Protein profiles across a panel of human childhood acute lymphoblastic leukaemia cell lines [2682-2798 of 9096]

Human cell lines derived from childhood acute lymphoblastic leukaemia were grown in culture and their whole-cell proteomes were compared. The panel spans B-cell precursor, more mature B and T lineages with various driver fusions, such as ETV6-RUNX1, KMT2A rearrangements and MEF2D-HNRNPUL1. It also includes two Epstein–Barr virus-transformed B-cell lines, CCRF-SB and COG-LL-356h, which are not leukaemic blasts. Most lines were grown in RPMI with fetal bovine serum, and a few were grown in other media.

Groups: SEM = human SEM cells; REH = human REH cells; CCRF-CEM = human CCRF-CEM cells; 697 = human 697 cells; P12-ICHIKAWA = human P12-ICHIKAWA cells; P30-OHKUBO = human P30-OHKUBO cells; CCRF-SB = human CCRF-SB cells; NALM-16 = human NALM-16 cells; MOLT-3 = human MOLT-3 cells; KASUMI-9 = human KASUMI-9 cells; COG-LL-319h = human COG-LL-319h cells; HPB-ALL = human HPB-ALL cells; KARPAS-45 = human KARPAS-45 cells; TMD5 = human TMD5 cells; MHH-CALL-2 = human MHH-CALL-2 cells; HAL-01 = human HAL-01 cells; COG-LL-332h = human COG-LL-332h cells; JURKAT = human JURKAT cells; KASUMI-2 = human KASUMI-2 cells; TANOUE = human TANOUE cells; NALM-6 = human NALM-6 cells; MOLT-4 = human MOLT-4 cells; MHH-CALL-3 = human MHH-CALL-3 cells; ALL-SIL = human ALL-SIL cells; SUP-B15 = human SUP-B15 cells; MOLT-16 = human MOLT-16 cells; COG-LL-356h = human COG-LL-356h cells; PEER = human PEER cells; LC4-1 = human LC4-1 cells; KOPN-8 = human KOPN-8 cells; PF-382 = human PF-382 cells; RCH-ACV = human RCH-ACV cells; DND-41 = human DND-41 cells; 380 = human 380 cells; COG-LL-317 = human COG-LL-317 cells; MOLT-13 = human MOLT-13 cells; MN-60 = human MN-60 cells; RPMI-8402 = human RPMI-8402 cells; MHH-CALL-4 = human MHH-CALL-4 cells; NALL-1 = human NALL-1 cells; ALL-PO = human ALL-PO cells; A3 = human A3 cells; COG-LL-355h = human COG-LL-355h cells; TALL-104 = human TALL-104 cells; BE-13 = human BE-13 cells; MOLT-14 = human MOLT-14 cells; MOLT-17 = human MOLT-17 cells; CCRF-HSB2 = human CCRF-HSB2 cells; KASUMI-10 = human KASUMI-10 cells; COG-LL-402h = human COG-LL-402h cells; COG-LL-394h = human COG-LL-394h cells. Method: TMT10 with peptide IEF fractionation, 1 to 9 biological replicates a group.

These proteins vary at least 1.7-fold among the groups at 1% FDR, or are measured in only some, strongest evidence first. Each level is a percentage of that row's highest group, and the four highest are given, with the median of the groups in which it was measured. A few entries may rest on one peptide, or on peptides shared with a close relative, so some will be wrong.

- ZFYVE26 (Zinc finger FYVE domain-containing protein 26) [CCRF-SB (100), NALM-16 (96), TALL-104 (91), COG-LL-356h (86), median of 51 (50)]
- APMAP (Adipocyte plasma membrane-associated protein) [TALL-104 (100), KASUMI-10 (60), TANOUE (58), ALL-PO (56), median of 51 (42)]
- PTPRZ1 (protein tyrosine phosphatase receptor type Z1) [LC4-1 (100), P30-OHKUBO (93), KASUMI-9 (30), TALL-104 (15), median of 42 (10)]
- CRAMP1 (Protein cramped-like) [380 (100), NALM-16 (89), COG-LL-355h (86), MHH-CALL-4 (86), median of 51 (54)]
- NDN (Necdin) [JURKAT (100), PF-382 (80), CCRF-CEM (75), A3 (74), median of 51 (14)]
- FOXO3B (Forkhead box protein O3B) [JURKAT (100), MOLT-4 (85), DND-41 (81), A3 (79), median of 51 (36)]
- AC119396.1 (novel protein) [REH (100), 380 (82), COG-LL-355h (80), COG-LL-394h (72), median of 51 (43)]
- DDX60L (DExD/H-box 60 like) [NALM-16 (100), HPB-ALL (100), TALL-104 (95), MHH-CALL-3 (85), median of 51 (63)]
- PYGB (Glycogen phosphorylase, brain form) [COG-LL-402h (100), TALL-104 (79), MHH-CALL-4 (68), TANOUE (65), median of 51 (49)]
- FPGS (Folylpolyglutamate synthase, mitochondrial) [697 (100), 380 (100), MHH-CALL-3 (93), KASUMI-10 (90), median of 51 (43)]
- JMJD7 (Bifunctional peptidase and (3S)-lysyl hydroxylase JMJD7) [KASUMI-10 (100), MHH-CALL-2 (61), COG-LL-394h (58), TMD5 (53), median of 51 (23)]
- CERCAM (Inactive glycosyltransferase 25 family member 3) [CCRF-HSB2 (100), KASUMI-10 (99), MHH-CALL-3 (98), RPMI-8402 (93), median of 51 (53)]
- ENO2 (Gamma-enolase) [RPMI-8402 (100), PF-382 (79), MOLT-3 (70), KARPAS-45 (68), median of 51 (35)]
- RP2 (Protein XRP2) [KASUMI-10 (100), COG-LL-394h (69), NALM-16 (61), COG-LL-402h (61), median of 51 (41)]
- ADSS1 (Adenylosuccinate synthetase isozyme 1) [LC4-1 (100), P30-OHKUBO (76), KASUMI-9 (74), COG-LL-402h (71), median of 51 (7)]
- POLR1E (DNA-directed RNA polymerase I subunit RPA49) [ALL-PO (100), NALM-6 (67), NALL-1 (66), MHH-CALL-2 (58), median of 51 (46)]
- ABCC10 (ATP-binding cassette sub-family C member 10) [TALL-104 (100), PEER (71), MOLT-13 (59), COG-LL-317 (58), median of 51 (31)]
- ZNRD2 (zinc ribbon domain containing 2) [A3 (100), TANOUE (92), KARPAS-45 (75), MOLT-4 (74), median of 51 (49)]
- ARFGEF1 (Brefeldin A-inhibited guanine nucleotide-exchange protein 1) [RCH-ACV (100), SUP-B15 (83), 697 (81), KOPN-8 (77), median of 51 (54)]
- MYB (Transcriptional activator Myb) [MOLT-4 (100), MHH-CALL-3 (99), COG-LL-319h (97), KASUMI-9 (89), median of 51 (63)]
- GNG5 (Guanine nucleotide-binding protein G(I)/G(S)/G(O) subunit gamma-5) [COG-LL-402h (100), ALL-PO (87), COG-LL-319h (80), SEM (79), median of 51 (59)]
- SUN1 (Sad1 and UNC84 domain containing 1) [SUP-B15 (100), ALL-PO (88), PEER (65), KASUMI-10 (63), median of 51 (46)]
- TSG101 (tumor susceptibility 101) [TALL-104 (100), JURKAT (81), TMD5 (81), KARPAS-45 (79), median of 51 (54)]
- PLD3 (5'-3' exonuclease PLD3) [COG-LL-317 (100), KARPAS-45 (90), MOLT-13 (86), ALL-PO (83), median of 51 (50)]
- STMN1 (Stathmin) [ALL-SIL (100), HPB-ALL (97), DND-41 (96), COG-LL-317 (81), median of 51 (61)]
- GLT8D1 (Glycosyltransferase 8 domain-containing protein 1) [KASUMI-9 (100), KASUMI-10 (88), NALM-16 (87), COG-LL-332h (83), median of 51 (58)]
- PLEC (Plectin) [TALL-104 (100), TANOUE (73), CCRF-SB (61), COG-LL-356h (56), median of 51 (24)]
- GALNT10 (Polypeptide N-acetylgalactosaminyltransferase 10) [COG-LL-356h (100), CCRF-SB (89), TALL-104 (74), KASUMI-2 (56), median of 51 (32)]
- KLRK1 (NKG2-D type II integral membrane protein) [TALL-104 (100), KASUMI-10 (73), MOLT-16 (64), SEM (58), median of 43 (5)]
- GINM1 (Glycoprotein integral membrane protein 1) [COG-LL-317 (100), KARPAS-45 (59), CCRF-SB (43), COG-LL-356h (40), median of 51 (25)]
- TNRC6C (trinucleotide repeat containing adaptor 6C) [ALL-SIL (100), COG-LL-317 (68), DND-41 (65), JURKAT (59), median of 51 (25)]
- GAREM1 (GRB2-associated and regulator of MAPK protein 1) [HAL-01 (100), P30-OHKUBO (73), LC4-1 (40), HPB-ALL (32), median of 51 (18)]
- PHACTR1 (Phosphatase and actin regulator 1) [P30-OHKUBO (100), TALL-104 (79), KASUMI-9 (73), COG-LL-402h (57), median of 51 (32)]
- USP25 (Ubiquitin carboxyl-terminal hydrolase 25) [TALL-104 (100), KOPN-8 (86), MHH-CALL-2 (85), COG-LL-356h (80), median of 51 (60)]
- ACTR2 (Actin-related protein 2) [TALL-104 (100), CCRF-SB (58), COG-LL-356h (57), COG-LL-394h (53), median of 51 (40)]
- PREP (Prolyl endopeptidase) [ALL-SIL (100), DND-41 (95), TALL-104 (95), P12-ICHIKAWA (83), median of 51 (63)]
- THADA (tRNA (32-2'-O)-methyltransferase regulator THADA) [P12-ICHIKAWA (100), MN-60 (99), KASUMI-2 (99), BE-13 (96), median of 51 (81)]
- FN3KRP (Ketosamine-3-kinase) [COG-LL-394h (100), COG-LL-355h (85), TALL-104 (75), MOLT-14 (71), median of 51 (56)]
- ELOVL6 (ELOVL fatty acid elongase 6) [SEM (100), 697 (50), TANOUE (42), RCH-ACV (40), median of 49 (21)]
- BAIAP2L1 (BAR/IMD domain-containing adapter protein 2-like 1) [NALL-1 (100), COG-LL-356h (74), KOPN-8 (61), CCRF-SB (60), median of 51 (8)]
- PLEKHA7 (pleckstrin homology domain containing A7) [PF-382 (100), REH (99), CCRF-HSB2 (92), MOLT-4 (91), median of 46 (27)]
- JUP (Junction plakoglobin) [NALM-16 (100), COG-LL-355h (91), MHH-CALL-2 (89), COG-LL-402h (81), median of 51 (34)]
- ABHD14B (Putative protein-lysine deacylase ABHD14B) [COG-LL-394h (100), TALL-104 (95), NALM-6 (88), COG-LL-355h (88), median of 51 (56)]
- NDRG4 (Protein NDRG4) [KOPN-8 (100), SUP-B15 (36), 697 (27), COG-LL-356h (15), median of 46 (7)]
- HAGHL (Hydroxyacylglutathione hydrolase-like protein) [MHH-CALL-2 (100), NALL-1 (97), KOPN-8 (83), KASUMI-10 (80), median of 51 (37)]
- DOP1B (Protein DOP1B) [CCRF-HSB2 (100), TALL-104 (100), NALM-16 (92), MOLT-14 (90), median of 51 (74)]
- UBE2H (Ubiquitin-conjugating enzyme E2 H) [HPB-ALL (100), MN-60 (91), PEER (89), COG-LL-317 (89), median of 51 (51)]
- NUMBL (NUMB like endocytic adaptor protein) [SEM (100), MN-60 (78), 697 (69), BE-13 (68), median of 51 (36)]
- TWF2 (Twinfilin-2) [TALL-104 (100), MOLT-13 (70), SEM (67), P12-ICHIKAWA (65), median of 51 (54)]
- TRAF4 (TNF receptor-associated factor 4) [COG-LL-356h (100), CCRF-SB (76), MN-60 (71), JURKAT (60), median of 51 (41)]
- TOR1B (Torsin-1B) [TALL-104 (100), CCRF-HSB2 (95), NALM-6 (74), KASUMI-10 (71), median of 51 (47)]
- ITPRID2 (Protein ITPRID2) [BE-13 (100), CCRF-CEM (88), PEER (80), HAL-01 (77), median of 51 (52)]
- SLC9A6 (Sodium/hydrogen exchanger 6) [KASUMI-10 (100), BE-13 (100), MOLT-13 (90), TALL-104 (89), median of 51 (60)]
- PCYT2 (Ethanolamine-phosphate cytidylyltransferase) [KASUMI-10 (100), P30-OHKUBO (98), SUP-B15 (96), COG-LL-394h (96), median of 51 (59)]
- AC004556.3 (39S ribosomal protein L23, mitochondrial) [A3 (100), MHH-CALL-4 (82), COG-LL-402h (72), SEM (71), median of 44 (20)]
- EFR3A (Protein EFR3 homolog A) [TALL-104 (100), COG-LL-355h (88), COG-LL-402h (79), 380 (76), median of 51 (57)]
- ZDHHC20 (Palmitoyltransferase ZDHHC20) [COG-LL-317 (100), TALL-104 (70), COG-LL-394h (69), MOLT-16 (66), median of 51 (42)]
- BCL2 (Apoptosis regulator Bcl-2) [NALM-16 (100), LC4-1 (85), 380 (78), REH (75), median of 51 (37)]
- UGDH (UDP-glucose 6-dehydrogenase) [697 (100), P30-OHKUBO (92), HAL-01 (88), CCRF-SB (87), median of 51 (52)]
- FCMR (Immunoglobulin mu Fc receptor) [TMD5 (100), COG-LL-355h (86), CCRF-SB (73), KASUMI-10 (68), median of 51 (20)]
- RTL8C (Retrotransposon Gag-like protein 8C) [COG-LL-356h (100), CCRF-SB (71), PF-382 (67), RPMI-8402 (63), median of 51 (23)]
- NRROS (Transforming growth factor beta activator LRRC33) [PF-382 (100), MOLT-13 (84), COG-LL-332h (84), PEER (83), median of 51 (36)]
- ILK (Scaffold protein ILK) [TALL-104 (100), BE-13 (91), PEER (89), KOPN-8 (82), median of 51 (55)]
- FOXO3 (Forkhead box protein O3) [SEM (100), ALL-PO (78), REH (77), ALL-SIL (75), median of 51 (43)]
- UBN2 (Ubinuclein-2) [P30-OHKUBO (100), TANOUE (81), MOLT-4 (67), RPMI-8402 (65), median of 51 (52)]
- TAFAZZIN (Tafazzin) [KASUMI-10 (100), ALL-PO (70), TMD5 (62), BE-13 (59), median of 51 (36)]
- TK2 (thymidine kinase 2) [COG-LL-394h (100), COG-LL-355h (65), KASUMI-10 (56), TALL-104 (49), median of 51 (21)]
- MCU (Calcium uniporter protein, mitochondrial) [TMD5 (100), NALM-6 (83), HAL-01 (73), COG-LL-355h (67), median of 51 (43)]
- USP20 (Ubiquitin carboxyl-terminal hydrolase 20) [COG-LL-317 (100), COG-LL-332h (91), CCRF-HSB2 (82), MOLT-17 (80), median of 51 (42)]
- IKZF2 (Zinc finger protein Helios) [COG-LL-317 (100), HPB-ALL (92), SUP-B15 (91), TANOUE (76), median of 44 (46)]
- DDO (D-aspartate oxidase) [NALM-16 (100), P30-OHKUBO (73), KASUMI-10 (60), NALL-1 (57), median of 50 (18)]
- RB1CC1 (RB1-inducible coiled-coil protein 1) [RPMI-8402 (100), ALL-SIL (89), P12-ICHIKAWA (88), DND-41 (80), median of 51 (64)]
- H1-3 (Histone H1.3) [DND-41 (100), 380 (93), COG-LL-319h (89), TMD5 (84), median of 51 (56)]
- SBDS (Ribosome maturation protein SBDS) [TANOUE (100), MN-60 (84), ALL-PO (58), COG-LL-356h (56), median of 51 (41)]
- SCAI (Protein SCAI) [COG-LL-317 (100), CCRF-CEM (82), RPMI-8402 (82), MOLT-3 (76), median of 51 (56)]
- GRK6 (G protein-coupled receptor kinase 6) [TALL-104 (100), KOPN-8 (80), A3 (69), MHH-CALL-4 (69), median of 51 (49)]
- CAB39L (Calcium-binding protein 39-like) [MN-60 (100), TALL-104 (44), COG-LL-394h (30), CCRF-SB (30), median of 51 (21)]
- BCHE (Cholinesterase) [CCRF-SB (100), HPB-ALL (61), KASUMI-10 (37), KARPAS-45 (35), median of 51 (11)]
- SEC14L2 (SEC14-like protein 2) [DND-41 (100), PEER (84), BE-13 (84), CCRF-CEM (77), median of 51 (28)]
- TRABD (TraB domain-containing protein) [KASUMI-10 (100), 380 (75), MN-60 (74), COG-LL-394h (66), median of 51 (42)]
- GTSE1 (G2 and S phase-expressed protein 1) [MOLT-17 (100), COG-LL-317 (53), CCRF-CEM (45), DND-41 (41), median of 51 (28)]
- IFI35 (Interferon-induced 35 kDa protein) [COG-LL-356h (100), CCRF-SB (97), TALL-104 (97), COG-LL-394h (80), median of 51 (39)]
- CMIP (C-Maf-inducing protein) [COG-LL-402h (100), KARPAS-45 (98), COG-LL-317 (91), RCH-ACV (87), median of 51 (50)]
- EEA1 (Early endosome antigen 1) [CCRF-SB (100), ALL-PO (99), COG-LL-356h (94), SEM (86), median of 51 (62)]
- USP18 (Ubl carboxyl-terminal hydrolase 18) [CCRF-SB (100), COG-LL-356h (93), KARPAS-45 (91), MOLT-16 (50), median of 51 (21)]
- MCEMP1 (Mast cell-expressed membrane protein 1) [SEM (100), KASUMI-10 (39), COG-LL-355h (31), ALL-PO (27), median of 49 (15)]
- APEH (Acylamino-acid-releasing enzyme) [PEER (100), TALL-104 (87), MOLT-13 (85), BE-13 (84), median of 51 (63)]
- CD7 (T-cell antigen CD7) [TALL-104 (100), DND-41 (92), MOLT-13 (65), ALL-SIL (64), median of 51 (19)]
- CHN1 (N-chimaerin) [PF-382 (100), A3 (96), MOLT-4 (94), JURKAT (90), median of 50 (29)]
- MPEG1 (Macrophage-expressed gene 1 protein) [KOPN-8 (100), COG-LL-402h (92), KASUMI-10 (40), MHH-CALL-2 (17), median of 46 (5)]
- DAG1 (Dystroglycan 1) [697 (100), SEM (99), RPMI-8402 (91), NALM-16 (88), median of 51 (67)]
- ADIPOR2 (Adiponectin receptor protein 2) [ALL-PO (100), REH (75), BE-13 (38), KOPN-8 (35), median of 51 (18)]
- ITGAE (Integrin alpha-E) [CCRF-CEM (100), KASUMI-10 (95), PEER (88), HPB-ALL (81), median of 51 (19)]
- MEF2A (myocyte enhancer factor 2A) [ALL-PO (100), COG-LL-394h (100), MHH-CALL-2 (96), COG-LL-319h (84), median of 51 (51)]
- DHX40 (Probable ATP-dependent RNA helicase DHX40) [MOLT-14 (100), P12-ICHIKAWA (72), MOLT-13 (70), P30-OHKUBO (63), median of 51 (47)]
- NME6 (NME/NM23 nucleoside diphosphate kinase 6) [MN-60 (100), COG-LL-356h (88), PEER (87), KASUMI-10 (80), median of 51 (56)]
- APOOL (MICOS complex subunit MIC27) [COG-LL-355h (100), KASUMI-10 (88), ALL-PO (88), TMD5 (87), median of 51 (61)]
- CRABP1 (Cellular retinoic acid-binding protein 1) [KARPAS-45 (100), MOLT-4 (89), MOLT-3 (89), PF-382 (71), median of 51 (8)]
- KCNMA1 (Calcium-activated potassium channel subunit alpha-1) [KASUMI-9 (100), NALM-16 (95), LC4-1 (88), P30-OHKUBO (88), median of 51 (20)]
- WDR81 (WD repeat domain 81) [COG-LL-355h (100), COG-LL-402h (90), KASUMI-10 (89), COG-LL-394h (81), median of 51 (54)]
- NLRC5 (Protein NLRC5) [CCRF-SB (100), SUP-B15 (85), COG-LL-356h (73), 380 (64), median of 51 (34)]
- ZSCAN20 (Zinc finger and SCAN domain-containing protein 20) [ALL-PO (100), HPB-ALL (72), COG-LL-332h (67), RPMI-8402 (66), median of 51 (42)]
- IMPDH1 (Inosine-5'-monophosphate dehydrogenase 1) [SEM (100), TANOUE (99), ALL-PO (86), KASUMI-2 (83), median of 51 (54)]
- POLR1G (DNA-directed RNA polymerase I subunit RPA34) [ALL-PO (100), NALL-1 (66), NALM-6 (65), TMD5 (60), median of 51 (47)]
- PUDP (Pseudouridine-5'-phosphatase) [PEER (100), HPB-ALL (87), MN-60 (79), DND-41 (77), median of 51 (50)]
- RPRD1A (Regulation of nuclear pre-mRNA domain-containing protein 1A) [MHH-CALL-2 (100), NALM-16 (88), SEM (79), NALL-1 (78), median of 51 (59)]
- UQCC1 (Ubiquinol-cytochrome c reductase complex assembly factor 1) [MN-60 (100), TANOUE (89), P12-ICHIKAWA (77), COG-LL-356h (72), median of 51 (57)]
- FXN (Frataxin, mitochondrial) [MN-60 (100), 697 (81), MHH-CALL-2 (73), KASUMI-2 (71), median of 51 (44)]
- SGCE (sarcoglycan epsilon) [CCRF-SB (100), COG-LL-356h (99), SEM (85), REH (67), median of 42 (21)]
- HEATR6 (HEAT repeat-containing protein 6) [MOLT-3 (100), ALL-SIL (100), KARPAS-45 (93), PEER (89), median of 51 (61)]
- GCLM (Glutamate--cysteine ligase regulatory subunit) [ALL-PO (100), DND-41 (86), HPB-ALL (79), BE-13 (66), median of 51 (46)]
- RAB39A (Ras-related protein Rab-39A) [CCRF-SB (100), COG-LL-356h (93), SEM (83), KASUMI-10 (60), median of 49 (15)]
- PIK3CB (Phosphatidylinositol 4,5-bisphosphate 3-kinase catalytic subunit beta isoform) [P12-ICHIKAWA (100), BE-13 (92), MOLT-13 (86), MOLT-3 (85), median of 51 (70)]
- ACCS (1-aminocyclopropane-1-carboxylate synthase-like protein 1) [REH (100), SUP-B15 (86), SEM (85), KASUMI-2 (83), median of 51 (25)]
- RAVER2 (Ribonucleoprotein PTB-binding 2) [HPB-ALL (100), RCH-ACV (98), KARPAS-45 (97), 697 (96), median of 51 (68)]
- PATJ (InaD-like protein) [CCRF-SB (100), COG-LL-356h (62), NALM-6 (57), 697 (23), median of 29 (5)]
- NFS1 (Cysteine desulfurase) [ALL-PO (100), MN-60 (85), CCRF-SB (82), COG-LL-356h (80), median of 51 (59)]